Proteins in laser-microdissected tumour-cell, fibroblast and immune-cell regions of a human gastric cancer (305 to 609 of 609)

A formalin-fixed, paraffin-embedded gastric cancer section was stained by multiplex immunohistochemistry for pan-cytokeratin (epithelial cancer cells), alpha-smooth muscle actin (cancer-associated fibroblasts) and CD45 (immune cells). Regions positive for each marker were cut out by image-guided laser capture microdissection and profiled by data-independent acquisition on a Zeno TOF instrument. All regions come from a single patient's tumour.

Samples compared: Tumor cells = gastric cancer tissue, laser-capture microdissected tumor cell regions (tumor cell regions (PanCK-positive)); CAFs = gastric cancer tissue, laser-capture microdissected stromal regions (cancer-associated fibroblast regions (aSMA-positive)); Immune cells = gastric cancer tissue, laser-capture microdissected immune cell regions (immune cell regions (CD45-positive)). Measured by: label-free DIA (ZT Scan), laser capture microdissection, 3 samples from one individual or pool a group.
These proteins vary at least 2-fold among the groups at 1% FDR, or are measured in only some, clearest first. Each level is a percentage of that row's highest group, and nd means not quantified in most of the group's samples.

Gene	Protein name	Tumor cells	CAFs	Immune cells
KNG1	Kininogen-1	26	100	32
ATP6V0D1	V-type proton ATPase subunit d 1	100	35	28
BGN	Biglycan	nd	100	25
PPP1R12A	Protein phosphatase 1 regulatory subunit 12A	24	100	56
NSUN2	RNA cytosine C(5)-methyltransferase NSUN2	100	nd	32
EEF1G	Elongation factor 1-gamma	100	40	38
SFXN3	Sideroflexin-3	89	100	36
PEBP1	Phosphatidylethanolamine-binding protein 1	30	100	77
PRDX3	Thioredoxin-dependent peroxide reductase, mitochondrial	100	37	44
CLTA	Clathrin light chain A	100	28	43
MFSD10	Major facilitator superfamily domain-containing protein 10	100	27	33
SH3BGRL	Adapter SH3BGRL	25	100	78
NIBAN2	Protein Niban 2	100	65	29
HSPA9	Stress-70 protein, mitochondrial	100	38	48
SOD2	Superoxide dismutase [Mn], mitochondrial	100	75	34
IGHA1	Immunoglobulin heavy constant alpha 1	18	100	28
HDGF	Hepatoma-derived growth factor	100	22	42
ARPC5	Actin-related protein 2/3 complex subunit 5	37	48	100
ANXA1	Annexin A1	100	69	35
MCCC2	Methylcrotonoyl-CoA carboxylase beta chain, mitochondrial	100	24	29
ITIH2	Inter-alpha-trypsin inhibitor heavy chain H2	30	100	49
CRMP1	Dihydropyrimidinase-related protein 1	nd	100	22
ARL6IP5	PRA1 family protein 3	37	79	100
IGHV3-9/IGHV3-43D	Immunoglobulin heavy variable 3-9	33	100	30
LAP3	Cytosol aminopeptidase	39	64	100
HLA-A	HLA class I histocompatibility antigen, A alpha chain	44	28	100
FGA	Fibrinogen alpha chain	29	100	48
MYH10	Myosin-10	37	100	78
ACTR2	Actin-related protein 2	38	50	100
UBE2N	Ubiquitin-conjugating enzyme E2 N	36	76	100
ITIH1	Inter-alpha-trypsin inhibitor heavy chain H1	31	100	31
PDCD4	Programmed cell death protein 4	36	34	100
EFEMP2	EGF-containing fibulin-like extracellular matrix protein 2	nd	100	26
AIP	AH receptor-interacting protein	29	50	100
SLC25A13	Electrogenic aspartate/glutamate antiporter SLC25A13, mitochondrial	100	61	37
C7	Complement component C7	47	100	27
GUSB	Beta-glucuronidase	100	nd	24
NSF	Vesicle-fusing ATPase	100	35	43
HVCN1	Voltage-gated hydrogen channel 1	27	24	100
STOML2	Stomatin-like protein 2, mitochondrial	100	43	37
A1BG	Alpha-1B-glycoprotein	36	100	48
PHB1	Prohibitin 1	100	42	61
HNRNPC	Heterogeneous nuclear ribonucleoproteins C1/C2	59	40	100
ZYX	Zyxin	31	100	36
MYOF	Myoferlin	72	100	35
NPM1	Nucleophosmin	47	34	100
IGHV3-74	Immunoglobulin heavy variable 3-74	24	100	37
ARPC1B	Actin-related protein 2/3 complex subunit 1B	37	37	100
COL15A1	Collagen alpha-1(XV) chain	32	100	41
GLB1	Beta-galactosidase	nd	100	19
TMEM109	Voltage-gated monoatomic cation channel TMEM109	35	100	100
VDAC1	Non-selective voltage-gated ion channel VDAC1	100	35	36
RAB2A	Ras-related protein Rab-2A	100	52	39
PSMB10	Proteasome subunit beta type-10	37	40	100
CTSB	Cathepsin B	100	76	32
ARPC3	Actin-related protein 2/3 complex subunit 3	35	62	100
TMEM43	Transmembrane protein 43	nd	100	23
HNRNPF	Heterogeneous nuclear ribonucleoprotein F	81	39	100
CD44	CD44 antigen	35	92	100
HP	Haptoglobin	22	100	34
SCP2	Sterol carrier protein 2	100	nd	27
GLS	Glutaminase kidney isoform, mitochondrial	39	63	100
CFH	Complement factor H	22	100	41
APOA4	Apolipoprotein A-IV	43	100	37
FKBP9	Peptidyl-prolyl cis-trans isomerase FKBP9	63	100	33
P4HB	Protein disulfide-isomerase	100	65	42
SEPTIN6	Septin-6	36	83	100
S100A4	Protein S100-A4	31	97	100
TXNDC5	Thioredoxin domain-containing protein 5	36	100	50
CORO1B	Coronin-1B	100	86	41
SH3PXD2A	SH3 and PX domain-containing protein 2A	39	100	30
QSOX1	Sulfhydryl oxidase 1	87	100	37
RNH1	Ribonuclease inhibitor	36	100	58
GRB2	Growth factor receptor-bound protein 2	39	48	100
H1-0	Histone H1.0	38	100	53
RAB7A	Ras-related protein Rab-7a	100	47	44
PHB2	Prohibitin-2	100	42	63
UGDH	UDP-glucose 6-dehydrogenase	100	60	27
RDX	Radixin	36	71	100
BAG2	BAG family molecular chaperone regulator 2	nd	100	26
TTR	Transthyretin	nd	100	25
EEF1D	Elongation factor 1-delta	100	41	47
AKR1B1	Aldo-keto reductase family 1 member B1	42	75	100
PTDSS1	Phosphatidylserine synthase 1	100	28	35
TUFM	Elongation factor Tu, mitochondrial	100	43	65
ASPH	Aspartyl/asparaginyl beta-hydroxylase	100	57	39
PCK2	Phosphoenolpyruvate carboxykinase [GTP], mitochondrial	100	35	59
SLIRP	SRA stem-loop-interacting RNA-binding protein, mitochondrial	100	35	43
VAPA	Vesicle-associated membrane protein-associated protein A	100	nd	28
GBE1	1,4-alpha-glucan-branching enzyme	32	100	49
DDAH2	Putative hydrolase DDAH2	36	100	65
HSPE1	10 kDa heat shock protein, mitochondrial	100	26	55
CTNNB1	Catenin beta-1	100	86	36
SELENBP1	Methanethiol oxidase	89	100	37
ACADVL	Very long-chain specific acyl-CoA dehydrogenase, mitochondrial	100	61	42
GSTM3	Glutathione S-transferase Mu 3	39	100	39
SET	Protein SET	93	39	100
SEPTIN11	Septin-11	32	100	52
ATAD3A	ATPase family AAA domain-containing protein 3A	100	35	38
ESYT2	Extended synaptotagmin-2	47	100	37
DPT	Dermatopontin	nd	100	35
LGALS3	Galectin-3	81	100	36
TMCO1	Calcium load-activated calcium channel	100	37	34
FBL	rRNA 2'-O-methyltransferase fibrillarin	71	35	100
HNRNPA2B1	Heterogeneous nuclear ribonucleoproteins A2/B1	54	44	100
LSM8	U6 snRNA-associated Sm-like protein LSm8	38	42	100
B4GALT1	Beta-1,4-galactosyltransferase 1	100	30	27
CMPK1	UMP-CMP kinase	100	46	35
PDIA4	Protein disulfide-isomerase A4	100	46	40
GPC6	Glypican-6	nd	100	37
NADK2	NAD kinase 2, mitochondrial	100	52	26
GREM1	Gremlin-1	nd	100	28
TINAGL1	Tubulointerstitial nephritis antigen-like	nd	100	30
DNM1L	Dynamin-1-like protein	100	65	43
HNRNPH3	Heterogeneous nuclear ribonucleoprotein H3	38	65	100
CKAP4	Cytoskeleton-associated protein 4	62	100	39
MAOB	Amine oxidase [flavin-containing] B	90	100	40
TXNRD1	Thioredoxin reductase 1, cytoplasmic	100	48	39
COMT	Catechol O-methyltransferase	100	62	40
HLA-B	HLA class I histocompatibility antigen, B alpha chain	44	40	100
ENTPD1	Ectonucleoside triphosphate diphosphohydrolase 1	24	100	49
SERPINH1	Serpin H1	61	100	41
SUB1	Activated RNA polymerase II transcriptional coactivator p15	100	35	77
CP	Ceruloplasmin	40	100	39
TUBB	Tubulin beta chain	45	82	100
ME2	NAD-dependent malic enzyme, mitochondrial	100	45	63
PGLS	6-phosphogluconolactonase	42	80	100
SRM	Spermidine synthase	35	100	72
UTRN	Utrophin	nd	100	29
IARS2	Isoleucine--tRNA ligase, mitochondrial	100	39	40
CYB5B	Cytochrome b5 type B	100	34	45
CFL2	Cofilin-2	nd	100	25
TSTD1	Thiosulfate:glutathione sulfurtransferase	97	43	100
XRCC5	X-ray repair cross-complementing protein 5	66	38	100
AHNAK	Neuroblast differentiation-associated protein AHNAK	50	100	39
MOB1A	MOB kinase activator 1A	40	46	100
LTA4H	Leukotriene A-4 hydrolase	41	54	100
TUBB6	Tubulin beta-6 chain	47	100	38
MRPS23	Small ribosomal subunit protein mS23	100	32	51
CD74	HLA class II histocompatibility antigen gamma chain	38	34	100
HP1BP3	Heterochromatin protein 1-binding protein 3	41	64	100
PRKDC	DNA-dependent protein kinase catalytic subunit	100	44	68
TNXB	Tenascin-X	33	100	30
CAPN2	Calpain-2 catalytic subunit	64	100	45
AK1	Adenylate kinase isoenzyme 1	65	100	32
RAP1B	Ras-related protein Rap-1b	46	100	65
STIP1	Stress-induced-phosphoprotein 1	100	44	71
ACTR3	Actin-related protein 3	44	49	100
ACP2	Lysosomal acid phosphatase	100	39	38
SERPINC1	Antithrombin-III	34	100	43
TOGARAM1	TOG array regulator of axonemal microtubules protein 1	100	46	27
VWA1	von Willebrand factor A domain-containing protein 1	nd	100	39
RCC2	Protein RCC2	74	42	100
COL8A2	Collagen alpha-2(VIII) chain	nd	100	31
CYRIB	CYFIP-related Rac1 interactor B	54	40	100
CAPNS1	Calpain small subunit 1	44	100	65
COL12A1	Collagen alpha-1(XII) chain	46	100	29
SSBP1	Single-stranded DNA-binding protein, mitochondrial	100	46	92
TNKS1BP1	182 kDa tankyrase-1-binding protein	67	100	28
DERL1	Derlin-1	100	48	46
HADHB	Trifunctional enzyme subunit beta, mitochondrial	100	53	43
TPM3	Tropomyosin alpha-3 chain	84	40	100
FUBP1	Far upstream element-binding protein 1	62	44	100
SON	Protein SON	100	51	31
LRP1	Prolow-density lipoprotein receptor-related protein 1	67	100	34
PSME1	Proteasome activator complex subunit 1	64	46	100
ACLY	ATP-citrate synthase	100	48	76
COPA	Coatomer subunit alpha	100	47	49
SNU13	NHP2-like protein 1	71	41	100
AHCY	Adenosylhomocysteinase	100	46	49
PRPS1	Ribose-phosphate pyrophosphokinase 1	41	56	100
PYGL	Glycogen phosphorylase, liver form	93	100	49
ARL1	ADP-ribosylation factor-like protein 1	100	45	46
CTTN	Src substrate cortactin	100	87	42
HDHD2	Haloacid dehalogenase-like hydrolase domain-containing protein 2	39	70	100
HNRNPA1	Heterogeneous nuclear ribonucleoprotein A1	100	48	97
APOE	Apolipoprotein E	38	100	49
ERO1A	ERO1-like protein alpha	100	53	43
AP1G1	AP-1 complex subunit gamma-1	100	42	47
RNF213	E3 ubiquitin-protein ligase RNF213	100	35	57
C1QB	Complement C1q subcomponent subunit B	nd	100	37
SEPTIN2	Septin-2	48	100	59
MGST3	Glutathione S-transferase 3, mitochondrial	100	62	40
CAPZA1	F-actin-capping protein subunit alpha-1	33	62	100
BAX	Apoptosis regulator BAX	41	62	100
SMARCA5	SWI/SNF-related matrix-associated actin-dependent regulator of chromatin subfamily A member 5	100	40	68
S100A16	Protein S100-A16	100	57	33
FAM120A	Constitutive coactivator of PPAR-gamma-like protein 1	100	56	42
ARHGEF1	Rho guanine nucleotide exchange factor 1	34	50	100
CDA	Cytidine deaminase	100	nd	35
TSN	Translin	33	100	75
CLTC	Clathrin heavy chain 1	100	51	50
NOP56	Nucleolar protein 56	71	45	100
UBA2	SUMO-activating enzyme subunit 2	44	51	100
CLTB	Clathrin light chain B	100	35	51
TAPBP	Tapasin	55	42	100
G6PD	Glucose-6-phosphate 1-dehydrogenase	100	50	50
KCTD12	BTB/POZ domain-containing protein KCTD12	42	100	52
C8orf82	UPF0598 protein C8orf82	100	52	41
HADHA	Trifunctional enzyme subunit alpha, mitochondrial	100	61	49
GCA	Grancalcin	37	100	52
GLG1	Golgi apparatus protein 1	100	80	46
MARCKS	Myristoylated alanine-rich C-kinase substrate	37	73	100
GNB2	Guanine nucleotide-binding protein G(I)/G(S)/G(T) subunit beta-2	48	100	77
iRT-Kit_WR_fusion		100	68	36
HEXA	Beta-hexosaminidase subunit alpha	100	77	43
GLOD4	Glyoxalase domain-containing protein 4	36	57	100
MECP2	Methyl-CpG-binding protein 2	36	68	100
SNRPA	U1 small nuclear ribonucleoprotein A	67	45	100
TRAP1	Heat shock protein 75 kDa, mitochondrial	100	44	42
FBP1	Fructose-1,6-bisphosphatase 1	100	47	38
PTPN1	Tyrosine-protein phosphatase non-receptor type 1	99	49	100
IGHV3-30/IGHV3-30-5	Immunoglobulin heavy variable 3-30	43	100	37
PSMB9	Proteasome subunit beta type-9	55	48	100
HIBCH	3-hydroxyisobutyryl-CoA hydrolase, mitochondrial	100	43	54
PHGDH	D-3-phosphoglycerate dehydrogenase	35	100	47
BCAP31	B-cell receptor-associated protein 31	100	44	50
MDH2	Malate dehydrogenase, mitochondrial	100	47	64
DDX39B	Spliceosome RNA helicase DDX39B	65	50	100
U2AF2	Splicing factor U2AF 65 kDa subunit	67	39	100
SPCS2	Signal peptidase complex subunit 2	43	87	100
ITGAV	Integrin alpha-V	76	100	43
TRA2B	Transformer-2 protein homolog beta	64	41	100
XRCC6	X-ray repair cross-complementing protein 6	74	50	100
NNT	NAD(P) transhydrogenase, mitochondrial	100	47	58
PTK7	Inactive tyrosine-protein kinase 7	nd	100	34
RAN	GTP-binding nuclear protein Ran	49	54	100
G3BP1	Ras GTPase-activating protein-binding protein 1	100	38	57
DCN	Decorin	nd	100	36
RAB8B	Ras-related protein Rab-8B	39	53	100
TAGLN2	Transgelin-2	49	100	60
NUP210	Nuclear pore membrane glycoprotein 210	65	40	100
FTL	Ferritin light chain	60	100	44
GATD3	Glutamine amidotransferase-like class 1 domain-containing protein 3, mitochondrial	53	42	100
AKR1B15	Aldo-keto reductase family 1 member B15	47	61	100
HTRA3	Serine protease HTRA3	nd	100	49
CYCS	Cytochrome c	100	37	47
PTBP1	Polypyrimidine tract-binding protein 1	80	49	100
HDLBP	Vigilin	84	100	48
RAB6A	Ras-related protein Rab-6A	100	64	45
RTN4	Reticulon-4	77	100	39
SFPQ	Splicing factor, proline- and glutamine-rich	59	49	100
SAMHD1	Deoxynucleoside triphosphate triphosphohydrolase SAMHD1	47	83	100
TOR1AIP1	Torsin-1A-interacting protein 1	100	47	63
RSL1D1	Ribosomal L1 domain-containing protein 1	84	39	100
MXRA5	Matrix-remodeling-associated protein 5	41	100	60
PRKAR1A	cAMP-dependent protein kinase type I-alpha regulatory subunit	43	57	100
GOLT1B	Vesicle transport protein GOT1B	100	67	44
PYCARD	Apoptosis-associated speck-like protein containing a CARD	46	92	100
GSN	Gelsolin	53	100	48
CYP27A1	Sterol 26-hydroxylase, mitochondrial	100	59	46
NONO	Non-POU domain-containing octamer-binding protein	72	50	100
CAPG	Macrophage-capping protein	85	45	100
BID	BH3-interacting domain death agonist	100	42	40
ISLR	Immunoglobulin superfamily containing leucine-rich repeat protein	nd	100	42
SBDS	Ribosome maturation protein SBDS	55	100	44
HADH	Hydroxyacyl-coenzyme A dehydrogenase, mitochondrial	48	100	81
RPS6KA3	Ribosomal protein S6 kinase alpha-3	62	47	100
THRAP3	Thyroid hormone receptor-associated protein 3	68	43	100
RPL8	Large ribosomal subunit protein uL2	56	48	100
SSRP1	FACT complex subunit SSRP1	100	43	81
BCLAF1	Bcl-2-associated transcription factor 1	69	41	100
SNX2	Sorting nexin-2	48	59	100
HLA-C	HLA class I histocompatibility antigen, C alpha chain	63	45	100
CYGB	Cytoglobin	nd	100	40
GIMAP1	GTPase IMAP family member 1	nd	41	100
MTDH	Protein LYRIC	100	47	56
LANCL1	Glutathione S-transferase LANCL1	48	100	73
LSM3	U6 snRNA-associated Sm-like protein LSm3	53	45	100
PYGB	Glycogen phosphorylase, brain form	100	72	47
LDHA	L-lactate dehydrogenase A chain	50	100	64
MMP23B	Matrix metalloproteinase-23	nd	100	47
SART3	Spliceosome associated factor 3, U4/U6 recycling protein	47	54	100
ADH1B	All-trans-retinol dehydrogenase [NAD(+)] ADH1B	nd	100	47
ADSL	Adenylosuccinate lyase	46	58	100
PTGFRN	Prostaglandin F2 receptor negative regulator	nd	100	46
APOL2	Apolipoprotein L2	76	100	44
ACOT9	Acyl-coenzyme A thioesterase 9, mitochondrial	100	67	47
VAPB	Vesicle-associated membrane protein-associated protein B/C	100	70	44
NAGK	N-acetyl-D-glucosamine kinase	44	62	100
NASP	Nuclear autoantigenic sperm protein	46	43	100
NIPSNAP1	Protein NipSnap homolog 1	73	43	100
CR2	Complement receptor type 2	nd	38	100
ACSL1	Long-chain-fatty-acid--CoA ligase 1	100	88	48
SERPINB5	Serpin B5	100	45	nd
COX7A2	Cytochrome c oxidase subunit 7A2, mitochondrial	100	47	82
BUB3	Mitotic checkpoint protein BUB3	74	49	100
LAMTOR1	Ragulator complex protein LAMTOR1	100	60	48
RRAGA	Ras-related GTP-binding protein A	100	59	49
PTMA	Prothymosin alpha	49	49	100
OLA1	Obg-like ATPase 1	100	64	49
SLC25A3	Solute carrier family 25 member 3	100	50	62
SNRPD3	Small nuclear ribonucleoprotein Sm D3	80	46	100
BPNT1	3'(2'),5'-bisphosphate nucleotidase 1	100	46	49
TAP2	Antigen peptide transporter 2	97	50	100
NUDC	Nuclear migration protein nudC	100	nd	48
HTRA1	Serine protease HTRA1	nd	100	46
SRPX	Sushi repeat-containing protein SRPX	nd	100	37
COL5A1	Collagen alpha-1(V) chain	nd	100	46
AMACR	Alpha-methylacyl-CoA racemase	100	nd	nd
TCL1A	T-cell leukemia/lymphoma protein 1A	nd	nd	100
PTPRCAP	Protein tyrosine phosphatase receptor type C-associated protein	nd	nd	100
DHRS9	Dehydrogenase/reductase SDR family member 9	100	nd	nd
UBE2I	SUMO-conjugating enzyme UBC9	nd	nd	100
GPX2	Glutathione peroxidase 2	100	nd	nd